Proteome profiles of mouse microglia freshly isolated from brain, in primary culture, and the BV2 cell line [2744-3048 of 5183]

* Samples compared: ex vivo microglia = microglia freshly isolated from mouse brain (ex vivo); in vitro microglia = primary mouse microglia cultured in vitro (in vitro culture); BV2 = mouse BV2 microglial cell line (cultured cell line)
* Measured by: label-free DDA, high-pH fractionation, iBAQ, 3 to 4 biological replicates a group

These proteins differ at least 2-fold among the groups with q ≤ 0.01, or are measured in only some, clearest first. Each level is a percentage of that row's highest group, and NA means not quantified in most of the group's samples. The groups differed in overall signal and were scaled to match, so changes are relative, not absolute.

| Gene | Protein name | ex vivo microglia | in vitro microglia | BV2 |
| --- | --- | --- | --- | --- |
| Wdr55 | WD repeat-containing protein 55 | 47 | 20 | 100 |
| Tmem208 | Transmembrane protein 208 | 36 | 100 | 7 |
| Nfatc1 | Nuclear factor of activated T-cells, cytoplasmic 1 | 100 | 40 | 12 |
| Tpt1 | Translationally-controlled tumor protein | 19 | 68 | 100 |
| Adam15 | Disintegrin and metalloproteinase domain-containing protein 15 | 17 | 100 | 49 |
| Tap1 | Antigen peptide transporter 1 | 17 | 100 | 44 |
| Retreg1 | Reticulophagy regulator 1 | 16 | 27 | 100 |
| Taf5l | TAF5-like RNA polymerase II p300/CBP-associated factor-associated factor 65 kDa subunit 5L | 100 | 10 | 61 |
| Dxo | Decapping and exoribonuclease protein | NA | 11 | 100 |
| Suds3 | Sin3 histone deacetylase corepressor complex component SDS3 | 100 | 14 | 12 |
| Fbrsl1 | Fibrosin-like 1 | 100 | 93 | 12 |
| Dennd1a | DENN domain-containing protein 1A | 13 | 69 | 100 |
| Ralgapb | Ral GTPase-activating protein subunit beta | 17 | 75 | 100 |
| Cmss1 | Protein CMSS1 | 45 | 9 | 100 |
| Slc12a6 | Solute carrier family 12 member 6 | 18 | 100 | 32 |
| Cetn2 | Centrin-2 | 100 | 20 | 66 |
| Nadk2 | NAD kinase 2, mitochondrial | 100 | 22 | 59 |
| Fkbp4 | Peptidyl-prolyl cis-trans isomerase FKBP4 | 27 | 38 | 100 |
| Dipk1a | Divergent protein kinase domain 1A | 100 | NA | 6 |
| Polr3c | DNA-directed RNA polymerase III subunit RPC3 | 100 | 12 | 54 |
| Mapk7 | Mitogen-activated protein kinase 7 | 12 | 16 | 100 |
| Dennd5a | DENN domain-containing protein 5A | 100 | 76 | 12 |
| Srek1 | Splicing regulatory glutamine/lysine-rich protein 1 | 100 | 17 | 69 |
| Elac2 | Zinc phosphodiesterase ELAC protein 2 | 40 | 13 | 100 |
| Ptcd1 | Pentatricopeptide repeat-containing protein 1, mitochondrial | 10 | NA | 100 |
| Abi1 | Abl interactor 1 | 70 | 100 | 23 |
| Mcoln1 | Mucolipin-1 | 16 | 100 | 36 |
| Cdh5 | Cadherin-5 | 33 | 100 | 10 |
| Mrps31 | Small ribosomal subunit protein mS31 | 14 | 21 | 100 |
| Esrra | Steroid hormone receptor ERR1 | 100 | NA | 14 |
| Oma1 | Metalloendopeptidase OMA1, mitochondrial | 14 | 13 | 100 |
| Gtf3c2 | General transcription factor 3C polypeptide 2 | 100 | 11 | 74 |
| Cask | Peripheral plasma membrane protein CASK | 100 | 99 | 17 |
| Pole3 | DNA polymerase epsilon subunit 3 | 100 | 14 | 83 |
| Mrpl13 | Large ribosomal subunit protein uL13m | 12 | 38 | 100 |
| Gabpb2 | GA-binding protein subunit beta-2 | 100 | 17 | 50 |
| Cd300lf | CMRF35-like molecule 1 | NA | 8 | 100 |
| Mitf | Microphthalmia-associated transcription factor | 100 | 94 | 20 |
| Ano6 | Anoctamin-6 | 22 | 100 | 59 |
| Mboat7 | Membrane-bound acylglycerophosphatidylinositol O-acyltransferase MBOAT7 | 92 | 100 | 20 |
| Alyref | THO complex subunit 4 | 100 | 30 | 34 |
| Tradd | Tumor necrosis factor receptor type 1-associated DEATH domain protein | 18 | 33 | 100 |
| Tarbp2 | RISC-loading complex subunit TARBP2 | 9 | 10 | 100 |
| Hacd2 | Very-long-chain (3R)-3-hydroxyacyl-CoA dehydratase 2 | 13 | 100 | 15 |
| Metap1 | Methionine aminopeptidase 1 | 21 | 35 | 100 |
| Foxp1 | Forkhead box protein P1 | 100 | 12 | 17 |
| Parp12 | Protein mono-ADP-ribosyltransferase PARP12 | 80 | 100 | 22 |
| Phip | PH-interacting protein | 100 | 12 | 25 |
| Gab1 | GRB2-associated-binding protein 1 | 100 | 12 | NA |
| U2af1l4 | Splicing factor U2AF 26 kDa subunit | 100 | NA | 6 |
| Etv3 | ETS translocation variant 3 | 100 | 17 | 8 |
| Gtpbp10 | GTP-binding protein 10 | 10 | 22 | 100 |
| Ttc1 | Tetratricopeptide repeat protein 1 | 15 | 29 | 100 |
| Sfxn3 | Sideroflexin-3 | 41 | 100 | 26 |
| Ercc3 | General transcription and DNA repair factor IIH helicase/translocase subunit XPB | 63 | 16 | 100 |
| Ranbp1 | Ran-specific GTPase-activating protein | 24 | 47 | 100 |
| Sin3b | Paired amphipathic helix protein Sin3b | 100 | 15 | 11 |
| Stk3 | Serine/threonine-protein kinase 3 | 18 | 66 | 100 |
| Snrpa1 | U2 small nuclear ribonucleoprotein A' | 100 | 25 | 33 |
| Agmo | Alkylglycerol monooxygenase | 100 | 11 | NA |
| Ddx5 | Probable ATP-dependent RNA helicase DDX5 | 100 | 34 | 28 |
| Jak1 | Tyrosine-protein kinase JAK1 | 20 | 100 | 37 |
| Sirt2 | NAD-dependent protein deacetylase sirtuin-2 | 100 | 55 | 20 |
| Csnk1e | Casein kinase I isoform epsilon | 100 | 33 | 21 |
| Me1 | NADP-dependent malic enzyme | 25 | 100 | 59 |
| Pwp2 | Periodic tryptophan protein 2 homolog | 25 | 15 | 100 |
| Llgl1 | Lethal(2) giant larvae protein homolog 1 | 61 | 100 | 14 |
| Smyd3 | Histone-lysine N-methyltransferase SMYD3 | 15 | 40 | 100 |
| Mrpl33 | Large ribosomal subunit protein bL33m | 12 | 30 | 100 |
| Psme3ip1 | PSME3-interacting protein | 100 | 20 | 53 |
| Fscn1 | Fascin | 100 | 26 | NA |
| Dctpp1 | dCTP pyrophosphatase 1 | 100 | NA | 12 |
| Cln5 | Bis(monoacylglycero)phosphate synthase CLN5 | 17 | 100 | 18 |
| Rbm47 | RNA-binding protein 47 | 21 | 100 | 74 |
| Fyco1 | FYVE and coiled-coil domain-containing protein 1 | 59 | 100 | 16 |
| Ints5 | Integrator complex subunit 5 | 100 | 16 | 29 |
| Aasdhppt | L-aminoadipate-semialdehyde dehydrogenase-phosphopantetheinyl transferase | 6 | 32 | 100 |
| Ifi35 | Interferon-induced 35 kDa protein homolog | 92 | 100 | 25 |
| Snx1 | Sorting nexin-1 | 28 | 100 | 38 |
| Naa40 | N-alpha-acetyltransferase 40 | 9 | 14 | 100 |
| Ints10 | Integrator complex subunit 10 | 100 | 18 | 37 |
| Rnaset2b/Rnaset2a | Ribonuclease T2-B | 100 | 31 | 19 |
| Atp7a | Copper-transporting ATPase 1 | 21 | 100 | 95 |
| Rala | Ras-related protein Ral-A | 52 | 100 | 12 |
| Chlsn | Cholesin | 100 | 18 | 67 |
| Dclk2 | Serine/threonine-protein kinase DCLK2 | 15 | NA | 100 |
| Tbc1d10b | TBC1 domain family member 10B | 16 | 100 | 20 |
| Rftn1 | Raftlin | NA | 100 | 24 |
| Sympk | Symplekin | 100 | 26 | 44 |
| Ercc4 | DNA repair endonuclease XPF | 100 | 26 | 22 |
| Cbln1 | Cerebellin-1 | 18 | 100 | NA |
| Gdi2 | Rab GDP dissociation inhibitor beta | 49 | 100 | 28 |
| Plcl1 | Inactive phospholipase C-like protein 1 | 100 | 15 | NA |
| Pikfyve | 1-phosphatidylinositol 3-phosphate 5-kinase | 12 | 41 | 100 |
| Ltn1 | E3 ubiquitin-protein ligase listerin | 18 | 50 | 100 |
| Parp1 | Poly [ADP-ribose] polymerase 1 | 100 | 27 | 39 |
| Clpb | Mitochondrial disaggregase | 13 | 12 | 100 |
| Rhbdd2 | Rhomboid domain-containing protein 2 | 9 | NA | 100 |
| Rabgef1 | Rab5 GDP/GTP exchange factor | 20 | 100 | 68 |
| Nudt19 | Acyl-coenzyme A diphosphatase NUDT19 | 12 | 54 | 100 |
| Eef2 | Elongation factor 2 | 32 | 100 | 81 |
| Taf2 | Transcription initiation factor TFIID subunit 2 | 100 | 14 | 13 |
| Pc | Pyruvate carboxylase, mitochondrial | 100 | 26 | 57 |
| Cdk7 | Cyclin-dependent kinase 7 | 31 | 16 | 100 |
| Usp38 | Ubiquitin carboxyl-terminal hydrolase 38 | 100 | 6 | 31 |
| Lamp1 | Lysosome-associated membrane glycoprotein 1 | 27 | 100 | 39 |
| Raf1 | RAF proto-oncogene serine/threonine-protein kinase | 14 | 100 | 36 |
| Pla2g15 | Lysosomal phospholipase A and acyltransferase | 43 | 100 | 25 |
| Aqp1 | Aquaporin-1 | 100 | 14 | NA |
| Itpa | Inosine triphosphate pyrophosphatase | 25 | 40 | 100 |
| Gdi1 | Rab GDP dissociation inhibitor alpha | 85 | 100 | 30 |
| Eif1ad | Probable RNA-binding protein EIF1AD | 28 | 20 | 100 |
| Heca | Hdc homolog, cell cycle regulator | 100 | 9 | NA |
| Ero1b | ERO1-like protein beta | 20 | 74 | 100 |
| Pip5k1a | Phosphatidylinositol 4-phosphate 5-kinase type-1 alpha | 6 | 31 | 100 |
| Pfkp | ATP-dependent 6-phosphofructokinase, platelet type | 11 | 23 | 100 |
| Alms1 | Centrosome-associated protein ALMS1 | 100 | NA | 10 |
| Lypla1 | Acyl-protein thioesterase 1 | 100 | 23 | 51 |
| Hnmt | Histamine N-methyltransferase | 100 | 30 | NA |
| Vsir | V-type immunoglobulin domain-containing suppressor of T-cell activation | 100 | 52 | 13 |
| Trpc4ap | Short transient receptor potential channel 4-associated protein | 14 | 14 | 100 |
| Specc1l | Cytospin-A | 70 | 100 | 20 |
| Dnajc17 | DnaJ homolog subfamily C member 17 | 100 | 14 | 59 |
| Txndc5 | Thioredoxin domain-containing protein 5 | 28 | 100 | 99 |
| Pdia6 | Protein disulfide-isomerase A6 | 28 | 66 | 100 |
| Kdelr1 | ER lumen protein-retaining receptor 1 | 100 | 77 | 22 |
| Gosr2 | Golgi SNAP receptor complex member 2 | 100 | 77 | 23 |
| Ndufaf4 | NADH dehydrogenase [ubiquinone] 1 alpha subcomplex assembly factor 4 | 11 | 27 | 100 |
| Rasal3 | RAS protein activator like-3 | 48 | 100 | 20 |
| Fam98a | Protein FAM98A | 21 | 38 | 100 |
| Bud23 | 18S rRNA (guanine-N(7))-methyltransferase | 100 | 19 | 65 |
| Abhd5 | 1-acylglycerol-3-phosphate O-acyltransferase ABHD5 | 13 | 90 | 100 |
| Nfatc2ip | NFATC2-interacting protein | 100 | NA | 14 |
| Arl2bp | ADP-ribosylation factor-like protein 2-binding protein | 14 | NA | 100 |
| Ric1 | Guanine nucleotide exchange factor subunit RIC1 | 12 | 100 | 88 |
| Htt | Huntingtin | 19 | 100 | 62 |
| Sult1a1 | Sulfotransferase 1A1 | 100 | 13 | NA |
| Copg1 | Coatomer subunit gamma-1 | 28 | 100 | 74 |
| Mettl1 | tRNA (guanine-N(7)-)-methyltransferase | 19 | 10 | 100 |
| Mrpl22 | Large ribosomal subunit protein uL22m | 11 | 21 | 100 |
| Slc39a1 | Zinc transporter ZIP1 | NA | 14 | 100 |
| Spag9 | C-Jun-amino-terminal kinase-interacting protein 4 | 25 | 100 | 46 |
| Utp18 | U3 small nucleolar RNA-associated protein 18 homolog | 65 | 15 | 100 |
| Cep128 | Centrosomal protein of 128 kDa | 100 | NA | 14 |
| Naf1 | H/ACA ribonucleoprotein complex non-core subunit NAF1 | 6 | NA | 100 |
| Exosc1 | Exosome complex component CSL4 | 100 | 25 | 39 |
| Mrtfb | Myocardin-related transcription factor B | 16 | 89 | 100 |
| Chordc1 | Cysteine and histidine-rich domain-containing protein 1 | 25 | 62 | 100 |
| Bub3 | Mitotic checkpoint protein BUB3 | 100 | 25 | 30 |
| Cct5 | T-complex protein 1 subunit epsilon | 31 | 63 | 100 |
| Hsd17b4 | Peroxisomal multifunctional enzyme type 2 | 100 | 60 | 28 |
| Vbp1 | Prefoldin subunit 3 | 23 | 64 | 100 |
| Clcn4 | H(+)/Cl(-) exchange transporter 4 | 76 | 100 | 10 |
| Nfx1 | Transcriptional repressor NF-X1 | 43 | 16 | 100 |
| Lrrc58 | Leucine-rich repeat-containing protein 58 | 17 | 100 | 35 |
| Map7d1 | MAP7 domain-containing protein 1 | 100 | 74 | 26 |
| Eprs1 | Bifunctional glutamate/proline--tRNA ligase | 30 | 54 | 100 |
| Tdrp | Testis development-related protein | 16 | 100 | NA |
| Rsrc2 | Arginine/serine-rich coiled-coil protein 2 | 100 | 12 | 29 |
| Dnajc21 | DnaJ homolog subfamily C member 21 | 19 | 12 | 100 |
| Eno1 | Alpha-enolase | 36 | 100 | 31 |
| Znhit6 | Box C/D snoRNA protein 1 | 7 | NA | 100 |
| Marcksl1 | MARCKS-related protein | 24 | 97 | 100 |
| Psmg1 | Proteasome assembly chaperone 1 | 21 | 36 | 100 |
| Bak1 | Bcl-2 homologous antagonist/killer | 29 | 100 | 100 |
| Smu1 | WD40 repeat-containing protein SMU1 | 100 | 29 | 38 |
| Unc93b1 | Protein unc-93 homolog B1 | 77 | 100 | 24 |
| Nup93 | Nuclear pore complex protein Nup93 | 100 | 25 | 57 |
| Elovl1 | Very long chain fatty acid elongase 1 | 15 | 100 | 88 |
| Dhx32 | Putative pre-mRNA-splicing factor ATP-dependent RNA helicase DHX32 | 8 | 100 | 20 |
| Mrpl54 | Large ribosomal subunit protein mL54 | NA | 9 | 100 |
| Rtn4 | Reticulon-4 | 32 | 100 | 27 |
| Ssb | Lupus La protein homolog | 100 | 30 | 41 |
| Tlk2 | Serine/threonine-protein kinase tousled-like 2 | 100 | 8 | 28 |
| Ubl5 | Ubiquitin-like protein 5 | 100 | 62 | 23 |
| C3ar1 | C3a anaphylatoxin chemotactic receptor | 46 | 100 | 8 |
| Akr1a1 | Aldo-keto reductase family 1 member A1 | 29 | 100 | 38 |
| Srrm1 | Serine/arginine repetitive matrix protein 1 | 100 | 49 | 22 |
| Gpi | Glucose-6-phosphate isomerase | 32 | 100 | 79 |
| Prex1 | Phosphatidylinositol 3,4,5-trisphosphate-dependent Rac exchanger 1 protein | 100 | 99 | 29 |
| Rnf170 | E3 ubiquitin-protein ligase RNF170 | 100 | 35 | 11 |
| Snrpb2 | U2 small nuclear ribonucleoprotein B'' | 100 | 19 | 27 |
| Acsf3 | Malonate--CoA ligase ACSF3, mitochondrial | 32 | 20 | 100 |
| Zdhhc20 | Palmitoyltransferase ZDHHC20 | 15 | 100 | 96 |
| Slc25a20 | Mitochondrial carnitine/acylcarnitine carrier protein | 31 | 100 | 24 |
| Ndrg3 | Protein NDRG3 | 25 | 36 | 100 |
| Itsn1 | Intersectin-1 | 15 | 74 | 100 |
| Atp6v0d1 | V-type proton ATPase subunit d 1 | 24 | 16 | 100 |
| Agfg2 | Arf-GAP domain and FG repeat-containing protein 2 | 18 | 67 | 100 |
| Dnajc19 | Mitochondrial import inner membrane translocase subunit TIM14 | 17 | 64 | 100 |
| Haus2 | HAUS augmin-like complex subunit 2 | 14 | NA | 100 |
| Gfus | GDP-L-fucose synthase | 24 | 100 | 67 |
| Qrich1 | Transcriptional regulator QRICH1 | 100 | 24 | 31 |
| Cenpb | Major centromere autoantigen B | 100 | NA | 11 |
| Twf1 | Twinfilin-1 | 28 | 100 | 35 |
| Pih1d1 | PIH1 domain-containing protein 1 | 16 | 23 | 100 |
| Phc2 | Polyhomeotic-like protein 2 | 100 | 25 | 21 |
| Ube2s | Ubiquitin-conjugating enzyme E2 S | 7 | NA | 100 |
| Arpc5 | Actin-related protein 2/3 complex subunit 5 | 30 | 100 | 28 |
| N4bp2l2 | NEDD4-binding protein 2-like 2 | 100 | NA | 12 |
| Ccs | Copper chaperone for superoxide dismutase | 41 | 21 | 100 |
| Hmgn5 | High mobility group nucleosome-binding domain-containing protein 5 | 56 | 20 | 100 |
| Niban1 | Protein Niban 1 | 23 | 100 | NA |
| Usp7 | Ubiquitin carboxyl-terminal hydrolase 7 | 100 | 34 | 29 |
| Trio | Triple functional domain protein | 20 | 23 | 100 |
| Dvl2 | Segment polarity protein dishevelled homolog DVL-2 | 17 | 14 | 100 |
| Numb | Protein numb homolog | 100 | 45 | 23 |
| Scamp5 | Secretory carrier-associated membrane protein 5 | 29 | 100 | 7 |
| Amdhd2 | N-acetylglucosamine-6-phosphate deacetylase | 27 | 100 | 36 |
| Notch2 | Neurogenic locus notch homolog protein 2 | 18 | 94 | 100 |
| Ciao2a | Cytosolic iron-sulfur assembly component 2A | 9 | NA | 100 |
| Snrpc | U1 small nuclear ribonucleoprotein C | 100 | 19 | 33 |
| Polr2e | DNA-directed RNA polymerases I, II, and III subunit RPABC1 | 100 | 19 | 54 |
| Pop4 | Ribonuclease P protein subunit p29 | 96 | 19 | 100 |
| Virma | Protein virilizer homolog | 100 | 19 | 27 |
| Ptprz1 | Receptor-type tyrosine-protein phosphatase zeta | 100 | 30 | 12 |
| Slc16a2 | Monocarboxylate transporter 8 | 7 | 100 | NA |
| Srsf5 | Serine/arginine-rich splicing factor 5 | 100 | 36 | 23 |
| Atp2b4 | Plasma membrane calcium-transporting ATPase 4 | 100 | 92 | 11 |
| Tepsin | AP-4 complex accessory subunit Tepsin | 9 | 17 | 100 |
| Cdv3 | Protein CDV3 | 32 | 83 | 100 |
| Tifa | TRAF-interacting protein with FHA domain-containing protein A | 81 | 100 | 19 |
| Arl5a | ADP-ribosylation factor-like protein 5A | 100 | 71 | 7 |
| Supt4h1b/Supt4h1a | Transcription elongation factor SPT4-B | 100 | 15 | 15 |
| Acyp1 | Acylphosphatase-1 | 100 | 30 | 65 |
| Dynll1 | Dynein light chain 1, cytoplasmic | 85 | 10 | 100 |
| Snx13 | Sorting nexin-13 | 100 | 55 | 15 |
| Rpf1 | Ribosome production factor 1 | 70 | 11 | 100 |
| Timm44 | Mitochondrial import inner membrane translocase subunit TIM44 | 25 | 36 | 100 |
| Eif2s3x | Eukaryotic translation initiation factor 2 subunit 3, X-linked | 31 | 41 | 100 |
| Rps27a | Ubiquitin-ribosomal protein eS31 fusion protein | 100 | 72 | 27 |
| Nudt3 | Diphosphoinositol polyphosphate phosphohydrolase 1 | 100 | 32 | 22 |
| Q6PIU9 | Uncharacterized protein FLJ45252 homolog | 26 | 81 | 100 |
| Prune1 | Exopolyphosphatase PRUNE1 | 22 | 60 | 100 |
| Actr6 | Actin-related protein 6 | 100 | 13 | 24 |
| Mvb12a | Multivesicular body subunit 12A | 20 | 100 | 55 |
| Mars1 | Methionine--tRNA ligase, cytoplasmic | 30 | 66 | 100 |
| Sfr1 | Swi5-dependent recombination DNA repair protein 1 homolog | 100 | 19 | 38 |
| Dclk1 | Serine/threonine-protein kinase DCLK1 | 15 | 100 | NA |
| Fdx1 | Adrenodoxin, mitochondrial | 13 | NA | 100 |
| Adgre1 | Adhesion G protein-coupled receptor E1 | 32 | 35 | 100 |
| Glrx2 | Glutaredoxin-2, mitochondrial | 12 | 40 | 100 |
| Prcc | Papillary Renal Cell carcinoma (Translocation-associated) | 100 | 10 | 20 |
| Mrps25 | Small ribosomal subunit protein mS25 | 12 | 29 | 100 |
| Timm8a1 | Mitochondrial import inner membrane translocase subunit Tim8 A | 11 | NA | 100 |
| Srsf11 | Serine and arginine-rich splicing factor 11 | 100 | 26 | 29 |
| Tmx3 | Protein disulfide-isomerase TMX3 | 78 | 100 | 21 |
| Traf6 | TNF receptor-associated factor 6 | 13 | 21 | 100 |
| Nrdc | Nardilysin | 29 | 82 | 100 |
| Cstf1 | Cleavage stimulation factor subunit 1 | 100 | 29 | 57 |
| Kdm4a | Lysine-specific demethylase 4A | 100 | 18 | NA |
| Dennd4a | DENN domain containing 4A | 21 | 100 | 27 |
| Hykk | Hydroxylysine kinase | 100 | 18 | NA |
| Eri3 | ERI1 exoribonuclease 3 | 100 | 12 | 53 |
| Eif4g1 | Eukaryotic translation initiation factor 4 gamma 1 | 31 | 72 | 100 |
| Riox2 | Ribosomal oxygenase 2 | 100 | 26 | 100 |
| Ap3d1 | AP-3 complex subunit delta-1 | 28 | 100 | 50 |
| Napsa | Napsin-A | NA | 7 | 100 |
| Rpa2 | Replication protein A 32 kDa subunit | 100 | 17 | 56 |
| Acat2 | Acetyl-CoA acetyltransferase, cytosolic | 24 | 31 | 100 |
| Tmem263 | Transmembrane protein 263 | 8 | 15 | 100 |
| Fcgrt | IgG receptor FcRn large subunit p51 | 17 | 100 | 12 |
| Pepd | Xaa-Pro dipeptidase | 27 | 100 | 49 |
| Atad2b | ATPase family, AAA domain containing 2B | 100 | 21 | 32 |
| Imp3 | U3 small nucleolar ribonucleoprotein protein IMP3 | 21 | 23 | 100 |
| Eif2b2 | Translation initiation factor eIF2B subunit beta | 19 | 86 | 100 |
| Myo1f | Unconventional myosin-If | 51 | 100 | 27 |
| Cstf3 | Cleavage stimulation factor subunit 3 | 100 | 29 | 23 |
| Cplx2 | Complexin-2 | 100 | 15 | NA |
| Eef1e1 | Eukaryotic translation elongation factor 1 epsilon-1 | 19 | 19 | 100 |
| Casp2 | Caspase-2 | 100 | 14 | 22 |
| Lrrc8a | Volume-regulated anion channel subunit LRRC8A | 16 | 100 | 24 |
| Casp7 | Caspase-7 | 11 | 53 | 100 |
| Slc3a2 | Amino acid transporter heavy chain SLC3A2 | 30 | 100 | 34 |
| Skic3 | Superkiller complex protein 3 | 26 | 26 | 100 |
| Fis1 | Mitochondrial fission 1 protein | 100 | 74 | 28 |
| Gnai3 | Guanine nucleotide-binding protein G(i) subunit alpha-3 | 31 | 64 | 100 |
| Rap2c | Ras-related protein Rap-2c | 21 | 100 | 26 |
| Prodh | Proline dehydrogenase 1, mitochondrial | 100 | 15 | NA |
| Dnaaf10 | Dynein axonemal assembly factor 10 | 19 | 23 | 100 |
| Fat4 | Protocadherin Fat 4 | 9 | 100 | 23 |
| Anapc2 | Anaphase-promoting complex subunit 2 | 100 | 24 | 47 |
| Pkp4 | Plakophilin-4 | 100 | 51 | 11 |
| Rrp15 | RRP15-like protein | 57 | 21 | 100 |
| Bud31 | Protein BUD31 homolog | 100 | 28 | 41 |
| Eif3m | Eukaryotic translation initiation factor 3 subunit M | 28 | 61 | 100 |
| Cbx5 | Chromobox protein homolog 5 | 84 | 26 | 100 |
| Sel1l | Protein sel-1 homolog 1 | 24 | 100 | 72 |
| Rin3 | Ras and Rab interactor 3 | 100 | 44 | 21 |
| Shc1 | SHC-transforming protein 1 | 21 | 66 | 100 |
| Mrps33 | Small ribosomal subunit protein mS33 | 15 | 43 | 100 |
| Ampd3 | AMP deaminase 3 | 21 | 100 | 19 |
| Dtymk | Thymidylate kinase | 41 | 19 | 100 |
| Irf2bp2 | Interferon regulatory factor 2-binding protein 2 | 100 | 34 | 31 |
| Usp47 | Ubiquitin carboxyl-terminal hydrolase 47 | 26 | 95 | 100 |
| Rybp | RING1 and YY1-binding protein | 100 | NA | 23 |
| Rbbp4 | Histone-binding protein RBBP4 | 100 | 29 | 30 |
| Prdm10 | PR domain zinc finger protein 10 | 100 | 47 | 18 |
| Masp1 | Mannan-binding lectin serine protease 1 | NA | 100 | 8 |
| Abhd15 | Protein ABHD15 | 100 | 32 | NA |
| Syt2 | Synaptotagmin-2 | 10 | 100 | NA |
| Med12 | Mediator of RNA polymerase II transcription subunit 12 | 100 | 16 | 24 |
| Acaca | Acetyl-CoA carboxylase 1 | 26 | 89 | 100 |
| Ankrd50 | Ankyrin repeat domain 50 | 8 | 26 | 100 |
| Rab11b | Ras-related protein Rab-11B | 70 | 100 | 30 |